**Human NCI-H23 and HCC44 lung adenocarcinoma cells over 48 hours after 2 Gy irradiation or sham treatment [1-136 of 4928]**

Two human lung adenocarcinoma cell lines were given a single 2 Gy dose of ionizing radiation or a sham treatment and harvested at 0, 2, 6, 24 and 48 hours afterwards as whole-cell RIPA lysates. NCI-H23 lacks functional ATM, the kinase that senses DNA double-strand breaks and starts the checkpoint and repair response, while HCC44 has working ATM. Comparing the lines over time asks how ATM status shapes the protein response to radiation and radiosensitivity.

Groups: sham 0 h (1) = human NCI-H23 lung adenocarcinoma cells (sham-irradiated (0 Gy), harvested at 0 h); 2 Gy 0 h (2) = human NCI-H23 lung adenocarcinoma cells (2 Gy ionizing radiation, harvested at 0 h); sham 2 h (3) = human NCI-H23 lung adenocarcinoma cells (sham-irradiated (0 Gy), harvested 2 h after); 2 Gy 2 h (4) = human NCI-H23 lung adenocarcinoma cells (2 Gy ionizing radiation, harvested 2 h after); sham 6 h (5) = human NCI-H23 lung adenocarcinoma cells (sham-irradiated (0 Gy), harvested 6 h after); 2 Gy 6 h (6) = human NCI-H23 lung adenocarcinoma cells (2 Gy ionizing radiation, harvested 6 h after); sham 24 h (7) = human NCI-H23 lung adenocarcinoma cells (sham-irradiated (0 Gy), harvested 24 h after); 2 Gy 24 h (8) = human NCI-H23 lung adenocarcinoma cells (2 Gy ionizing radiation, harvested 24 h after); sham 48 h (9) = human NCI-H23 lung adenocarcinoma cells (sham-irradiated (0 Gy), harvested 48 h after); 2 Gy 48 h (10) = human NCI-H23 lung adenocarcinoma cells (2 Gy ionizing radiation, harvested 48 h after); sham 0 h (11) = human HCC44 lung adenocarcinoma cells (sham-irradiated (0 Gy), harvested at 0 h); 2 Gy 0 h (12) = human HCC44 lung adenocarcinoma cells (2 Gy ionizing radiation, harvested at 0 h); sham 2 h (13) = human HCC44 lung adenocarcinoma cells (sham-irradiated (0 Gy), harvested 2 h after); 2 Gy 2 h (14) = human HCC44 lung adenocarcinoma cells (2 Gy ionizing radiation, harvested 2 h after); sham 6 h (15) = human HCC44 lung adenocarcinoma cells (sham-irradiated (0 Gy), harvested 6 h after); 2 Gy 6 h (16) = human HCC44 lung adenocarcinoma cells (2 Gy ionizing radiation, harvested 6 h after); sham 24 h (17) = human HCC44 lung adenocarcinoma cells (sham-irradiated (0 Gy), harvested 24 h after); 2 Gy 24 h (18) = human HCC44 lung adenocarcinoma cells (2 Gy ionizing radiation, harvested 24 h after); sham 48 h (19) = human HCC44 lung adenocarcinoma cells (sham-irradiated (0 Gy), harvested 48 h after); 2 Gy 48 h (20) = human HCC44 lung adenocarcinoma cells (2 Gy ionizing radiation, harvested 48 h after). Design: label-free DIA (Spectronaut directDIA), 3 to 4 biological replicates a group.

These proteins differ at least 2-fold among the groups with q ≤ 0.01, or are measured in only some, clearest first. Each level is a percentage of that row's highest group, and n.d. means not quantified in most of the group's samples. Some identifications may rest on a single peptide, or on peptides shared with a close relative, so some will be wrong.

gene	protein id	sham 0 h (1)	2 Gy 0 h (2)	sham 2 h (3)	2 Gy 2 h (4)	sham 6 h (5)	2 Gy 6 h (6)	sham 24 h (7)	2 Gy 24 h (8)	sham 48 h (9)	2 Gy 48 h (10)	sham 0 h (11)	2 Gy 0 h (12)	sham 2 h (13)	2 Gy 2 h (14)	sham 6 h (15)	2 Gy 6 h (16)	sham 24 h (17)	2 Gy 24 h (18)	sham 48 h (19)	2 Gy 48 h (20)
MGST1	P10620	<1	<1	<1	<1	<1	<1	<1	<1	<1	<1	100	89	94	97	80	100	83	89	88	97
FSD1	Q9BTV5	82	85	76	79	79	84	82	84	91	100	3	<1	3	3	2	3	3	3	2	3
SLC2A3	P11169	82	81	65	72	86	71	65	80	92	100	<1	<1	<1	2	<1	<1	n.d.	<1	n.d.	n.d.
ANPEP	P15144	2	2	1	1	1	1	1	1	1	2	97	100	79	87	95	85	76	81	63	52
CRIP1	P50238	66	69	83	76	74	81	100	81	73	74	2	1	1	2	2	1	2	1	2	2
CAPG	P40121	1	n.d.	1	n.d.	1	<1	1	<1	<1	2	67	77	76	51	70	71	100	61	73	57
OCIAD2	Q56VL3	4	5	4	4	5	4	4	3	1	2	99	97	100	97	98	98	87	95	76	77
CDKN2A	Q8N726	2	2	2	3	2	1	2	2	1	2	56	70	51	46	57	50	72	72	85	100
PDLIM4	P50479	2	2	2	2	2	2	2	2	3	2	90	100	85	91	89	85	68	90	68	74
RFTN1	Q14699	3	4	2	4	3	3	2	2	2	2	91	92	71	78	84	81	77	87	100	99
S100A13	Q99584	<1	2	n.d.	n.d.	n.d.	<1	n.d.	n.d.	n.d.	n.d.	85	86	74	87	88	80	89	82	100	86
FHL1	Q13642	60	53	62	79	55	76	81	95	100	93	2	2	n.d.	2	1	<1	n.d.	n.d.	n.d.	<1
OTULINL	Q9NUU6	2	2	2	2	2	2	2	2	2	3	59	55	60	51	52	55	66	75	69	100
KRT7	P08729	2	<1	2	<1	1	<1	1	<1	1	2	78	92	100	86	82	84	67	73	69	69
NRP1	O14786	6	7	5	6	6	6	5	3	2	4	84	80	75	79	80	83	94	100	97	97
MELTF	P08582	3	4	3	3	4	3	3	3	4	4	78	83	70	73	74	74	82	88	95	100
TFPI2	P48307	95	100	73	76	95	73	98	100	89	84	5	5	3	5	5	4	2	3	3	4
PLEK2	Q9NYT0	5	5	3	5	4	3	2	3	2	3	80	100	83	74	74	80	46	56	31	38
MTSS2	Q765P7	2	5	3	3	6	4	6	5	5	5	65	68	67	58	75	68	72	76	100	83
EFNA1	P20827	77	89	85	100	88	77	47	43	19	23	3	n.d.	5	6	4	4	3	4	2	6
ASNS	P08243	48	50	68	67	56	73	80	97	100	87	3	3	3	3	3	3	4	2	4	3
SERPINB2	P05120	1	1	1	4	1	2	1	3	2	2	100	91	94	84	85	85	63	46	19	17
PTPRJ	Q12913	4	4	3	4	4	4	4	4	5	4	56	54	45	51	57	54	77	83	100	97
PROSER2	Q86WR7	3	4	4	4	4	3	2	4	2	3	86	87	100	89	91	93	65	59	63	62
EPHB2	P29323	5	5	3	4	4	4	4	4	5	4	95	100	75	85	91	86	71	81	70	72
GCA	P28676	50	65	76	67	60	62	71	73	90	100	n.d.	3	n.d.	n.d.	n.d.	n.d.	3	n.d.	2	2
CAVIN3	Q969G5	4	5	4	4	4	4	4	4	5	4	89	89	63	72	79	76	88	93	100	77
PTGES	O14684	8	8	7	7	7	6	6	6	6	5	47	49	45	43	48	50	63	67	92	100
HEG1	Q9ULI3	4	6	4	4	4	4	5	4	5	5	47	56	46	44	60	57	75	69	100	73
TRPM4	Q8TD43	82	83	63	80	87	73	82	89	100	88	n.d.	n.d.	2	37	2	3	2	4	4	4
CLGN	O14967	4	4	4	4	4	4	3	3	6	5	91	79	74	71	77	79	83	88	87	100
AKAP12	Q02952	64	74	81	61	55	75	71	64	100	95	6	5	6	6	6	4	5	4	4	3
TERF1	P54274	6	8	5	5	4	4	4	4	2	8	96	83	93	87	88	92	90	91	87	100
FAM241A	Q8N8J7	11	16	14	13	11	14	8	7	3	6	71	78	60	74	70	65	81	72	100	85
KCNAB2	Q13303	3	4	4	3	4	5	5	4	7	5	80	83	62	69	99	88	86	96	100	88
PLOD2	O00469	5	6	4	5	5	5	4	5	5	5	77	76	63	70	73	72	74	79	97	100
ALDH2	P05091	5	4	3	4	4	3	4	5	6	5	85	80	70	74	75	71	76	82	89	100
TSPAN13	O95857	6	7	6	5	3	6	8	6	8	10	81	78	70	59	73	73	77	73	100	74
ASPH	Q12797	6	5	5	5	5	5	5	5	6	6	86	93	78	78	86	81	82	91	89	100
GSTP1	P09211	54	59	81	76	67	74	81	99	100	92	5	4	4	4	4	4	6	4	5	4
SDHAF2	Q9NX18	5	6	4	3	4	5	5	5	8	8	66	74	53	66	70	69	68	78	100	83
GAA	P10253	73	93	63	61	70	69	60	70	100	90	6	5	3	6	5	5	6	5	9	9
ANXA3	P12429	5	3	3	4	4	4	4	7	2	4	76	73	73	49	72	80	100	59	77	54
WLS	Q5T9L3	94	88	68	72	100	87	79	86	86	93	7	6	5	7	6	8	7	5	5	6
CKMT1A	P12532	89	84	73	81	81	73	68	74	100	91	5	5	4	4	3	4	4	5	6	5
PALLD	Q8WX93	6	5	5	6	5	5	5	6	6	6	88	85	100	93	91	93	88	93	93	98
ENDOG	Q14249	9	3	3	8	7	4	4	4	5	7	73	88	100	88	79	78	81	67	56	59
MCAM	P43121	6	7	5	6	6	5	6	6	6	7	62	68	52	63	64	61	64	65	100	83
ZNF185	O15231	7	8	6	6	7	6	7	6	5	4	100	95	69	78	82	71	40	62	26	25
SEMA3C	Q99985	78	84	65	83	100	80	90	91	82	62	18	14	14	17	12	14	7	10	5	6
TNFAIP2	Q03169	7	7	6	8	6	7	7	7	7	7	67	70	60	63	69	69	73	82	94	100
KRT19	P08727	4	4	2	3	3	3	3	3	3	5	67	71	100	88	81	83	80	79	77	81
EFNB2	P52799	n.d.	n.d.	n.d.	n.d.	9	n.d.	1	n.d.	21	n.d.	86	90	66	81	100	96	59	71	75	63
SPART	Q8N0X7	6	6	6	8	6	7	6	8	9	9	66	74	73	62	75	68	88	71	100	87
NT5E	P21589	7	8	6	7	6	5	6	6	7	7	93	100	80	87	93	89	65	75	55	51
LAMA5	O15230	7	6	4	6	6	6	8	9	15	13	56	58	49	49	52	55	70	84	86	100
TJP2	Q9UDY2	3	3	3	2	2	3	4	3	4	3	93	86	100	85	85	83	77	74	63	55
AGMAT	Q9BSE5	8	7	6	7	8	5	6	6	6	5	84	80	75	75	77	68	79	83	86	100
ALCAM	Q13740	5	7	6	6	6	5	7	6	7	6	51	56	41	50	60	56	65	65	100	77
NMES1	Q9C002	85	100	71	75	88	66	64	65	63	51	5	4	5	6	5	5	5	5	8	7
ISYNA1	Q9NPH2	52	61	80	61	55	72	85	82	100	92	2	3	2	2	2	2	4	2	6	5
LTBR	P36941	n.d.	n.d.	n.d.	n.d.	n.d.	n.d.	3	n.d.	n.d.	n.d.	57	64	52	61	73	63	67	80	100	93
NUDT8	Q8WV74	100	94	65	69	85	74	76	78	95	72	6	5	5	7	6	6	7	8	7	5
ADH5	P11766	50	55	71	62	52	77	75	81	95	100	7	10	7	7	7	7	7	5	5	5
PTPRG	P23470	6	6	6	6	6	6	7	7	7	9	70	69	59	66	69	68	71	80	100	100
FUCA2	Q9BTY2	8	10	7	7	7	7	5	6	7	8	100	91	85	87	94	96	89	99	92	98
TPM2	P07951	52	69	100	71	70	80	81	79	75	65	3	3	3	4	4	4	7	4	7	5
MLKL	Q8NB16	9	9	7	9	9	8	8	8	7	7	95	96	100	96	90	94	86	94	84	87
CD109	Q6YHK3	7	9	6	7	8	7	8	8	9	9	73	80	56	70	72	67	77	81	100	86
ADA	P00813	39	45	65	52	50	61	68	71	93	100	2	2	4	24	2	2	5	2	5	4
SNTB1	Q13884	9	10	5	9	9	8	8	8	10	10	55	57	49	55	54	55	57	62	80	100
NAB2	Q15742	72	71	96	93	90	94	93	97	100	100	8	7	17	19	14	14	11	11	11	14
SERPINB9	P50453	7	6	7	10	7	9	8	9	10	13	57	51	54	40	56	58	100	61	90	68
SH3KBP1	Q96B97	7	7	11	6	6	7	7	7	9	9	87	92	95	82	91	100	78	75	83	61
PRDX2	P32119	6	6	6	7	7	7	7	7	8	9	92	96	94	83	100	100	99	94	91	59
MICAL2	O94851	8	8	8	10	9	7	6	7	8	9	100	93	93	85	81	93	56	64	55	63
ABRACL	Q9P1F3	6	9	9	8	6	8	8	4	8	10	79	95	60	42	97	76	80	51	100	62
CSRP2	Q16527	91	100	68	77	93	79	79	78	82	71	6	6	7	6	6	7	6	7	7	6
DNM1	A0A994J7J4	10	9	9	11	7	8	8	11	11	11	80	77	88	82	81	84	93	85	96	100
LGALS3BP	Q08380	1	2	7	8	7	<1	n.d.	<1	1	5	53	64	56	57	56	48	70	55	100	85
IGF2BP1	Q9NZI8	89	76	86	87	100	81	84	84	86	74	10	11	9	9	9	10	8	9	7	7
SLC7A11	Q9UPY5	10	10	6	11	9	10	10	11	13	12	100	92	83	82	85	88	90	90	74	65
PDLIM1	O00151	7	8	10	9	7	10	11	9	8	9	54	57	59	45	62	52	81	64	100	72
CD9	P21926	76	100	83	70	86	73	83	83	88	84	7	7	6	8	7	7	10	8	19	15
CLMP	Q9H6B4	6	9	7	8	9	7	7	8	8	11	86	100	70	83	88	88	67	70	74	63
CCDC127	Q96BQ5	9	9	7	9	9	8	9	8	7	8	93	100	86	91	85	91	71	90	83	100
TAGLN	Q01995	4	5	2	14	3	3	7	5	24	14	89	83	79	78	100	73	90	59	59	42
HTRA1	Q92743	2	3	6	2	2	1	<1	2	n.d.	3	100	85	40	67	60	54	40	65	70	85
BAIAP2	Q9UQB8	12	13	11	10	12	10	12	11	8	9	89	89	78	77	100	90	81	91	81	71
PTGFRN	Q9P2B2	6	8	7	6	7	7	8	8	10	10	58	65	48	61	61	58	69	72	100	82
MTG2	Q9H4K7	22	19	15	20	20	16	11	13	10	7	100	97	81	86	80	93	63	74	67	77
GOLM1	Q8NBJ4	9	11	9	7	8	8	10	8	8	10	60	61	47	50	60	58	63	61	100	78
SCARB1	Q8WTV0	9	13	9	10	11	8	9	8	8	8	69	78	53	64	73	70	73	75	100	78
TIGAR	Q9NQ88	62	66	80	84	65	93	92	98	98	100	7	7	7	7	6	9	11	6	7	6
AIFM2	Q9BRQ8	8	7	8	8	9	7	7	7	6	10	74	69	92	81	79	89	83	100	77	78
ME1	P48163	12	7	7	10	8	9	9	8	12	11	67	59	61	43	64	63	100	62	95	62
ERCC6L	Q2NKX8	68	74	68	72	78	82	85	93	91	100	8	7	10	9	9	9	13	10	10	11
SDF2	Q99470	16	16	13	15	15	12	11	11	12	8	90	94	100	85	86	93	76	92	81	85
MAP7	Q14244	60	66	77	69	61	64	66	64	91	100	6	3	10	7	8	5	10	7	6	5
SLC6A6	P31641	7	11	7	9	10	9	7	8	13	10	76	70	67	69	78	78	81	83	93	100
SMARCD1	Q96GM5	100	93	84	73	83	81	81	76	67	59	19	20	12	14	17	12	11	15	9	7
CLYBL	Q8N0X4	70	69	51	57	67	56	60	70	100	84	1	n.d.	3	5	2	3	3	3	5	5
BDH1	Q02338	11	11	8	10	10	8	9	9	10	8	89	92	78	80	76	80	81	90	97	100
MAGEA4	P43358	59	65	100	79	71	83	72	87	99	100	n.d.	n.d.	8	11	15	n.d.	<1	n.d.	n.d.	n.d.
PLCB4	Q15147	100	94	87	92	93	73	91	78	49	56	13	1	5	23	6	17	9	13	18	11
APOL2	J3KQL8	22	26	25	25	27	25	18	12	9	11	71	84	66	70	81	72	81	79	100	88
DNAJC1	Q96KC8	12	11	9	12	12	9	10	10	9	9	93	100	80	81	78	82	64	74	92	95
REEP3	Q6NUK4	16	12	15	18	16	13	11	13	8	12	99	100	96	99	94	97	73	92	68	71
CLPTM1L	Q96KA5	11	11	10	10	10	9	9	8	9	8	99	88	89	90	84	93	84	92	85	100
ARHGAP30	Q7Z6I6	98	99	88	65	100	91	84	75	69	67	2	3	3	6	5	2	2	3	4	4
SLC44A1	Q8WWI5	8	9	8	7	8	7	9	8	9	9	53	56	38	46	47	44	55	58	100	76
FSTL1	Q12841	5	4	5	14	2	5	3	9	5	5	64	69	66	63	70	66	57	53	100	65
CBX2	Q14781	11	12	4	21	10	10	11	9	10	9	100	89	73	91	91	87	69	83	62	63
DCAF8	Q5TAQ9	51	45	61	66	50	64	73	79	100	99	10	7	14	13	12	12	16	10	12	9
SIRPA	P78324	3	8	15	23	5	9	7	6	5	13	79	88	64	79	81	83	76	78	100	77
MME	P08473	82	100	71	71	86	82	82	82	78	71	9	9	7	9	7	8	9	10	11	11
ROBO1	Q9Y6N7	92	96	88	83	100	87	89	81	73	71	10	8	5	10	8	8	9	11	20	15
DOCK10	Q96BY6	6	5	5	7	6	9	5	6	10	17	79	100	70	70	77	82	66	87	71	88
ACO1	P21399	9	8	10	13	10	11	12	14	16	19	88	93	100	87	96	93	90	76	70	67
SH3BGRL	O75368	7	7	10	9	10	10	9	10	11	13	49	42	49	40	65	53	92	48	100	67
AXL	P30530	11	12	10	10	11	10	11	10	12	11	71	76	58	68	76	80	92	100	90	95
EPB41L1	Q9H4G0	9	14	8	12	14	12	15	13	18	14	30	33	29	31	37	36	60	63	84	100
MAP1B	P46821	7	9	11	10	9	10	11	11	12	16	75	68	100	66	79	82	75	56	63	52
BAG2	O95816	10	11	11	10	10	11	11	11	11	12	80	80	68	66	81	74	74	76	100	80
CDH1	P12830	88	100	89	80	95	98	99	97	82	75	n.d.	11	n.d.	27	9	n.d.	2	5	14	12
DDB2	Q92466	100	72	86	58	72	81	88	82	97	88	14	14	13	14	16	14	12	12	11	10
NCOA7	Q8NI08	45	47	61	53	54	53	67	76	100	93	7	5	8	8	8	7	10	8	8	7
TPD52L1	Q16890	4	7	5	5	7	4	3	5	10	9	30	31	31	31	37	35	60	50	100	75
PLPP3	O14495	13	15	10	13	13	13	12	12	9	12	49	53	40	49	59	54	64	71	98	100
CD68	P34810	7	10	8	7	6	8	5	5	8	12	86	86	77	84	82	87	94	100	98	74
ARID2	Q68CP9	90	90	95	83	100	91	87	91	89	80	16	17	9	10	14	10	10	13	9	8
LGALS3	P17931	11	13	13	15	13	11	11	11	11	11	70	78	58	63	74	63	77	75	100	70
SNAP25	P60880	7	11	7	8	8	6	8	6	8	7	24	29	22	19	22	22	40	37	100	92
AK3	Q9UIJ7	12	12	9	9	11	9	8	9	13	10	62	68	60	65	64	63	76	83	99	100
L3HYPDH	Q96EM0	4	6	4	4	5	4	4	4	3	7	75	68	80	54	76	77	100	59	72	51
C15orf39	Q6ZRI6	15	15	19	24	20	19	15	19	10	13	67	65	100	90	88	81	68	67	76	76

Most of the strongest differences separate the two cell lines rather than the treatments: aminopeptidase N (ANPEP), keratin 7, ARF (CDKN2A) and SERPINB2 are high in HCC44 and barely detected in NCI-H23, while the GLUT3 transporter SLC2A3, FSD1, CRIP1, FHL1 and asparagine synthetase are high in NCI-H23. Some proteins drift with time in culture in both the sham and irradiated arms, such as ephrin-A1 falling by 48 hours in NCI-H23 and SERPINB2 falling in HCC44, so a time trend alone does not mean a radiation effect.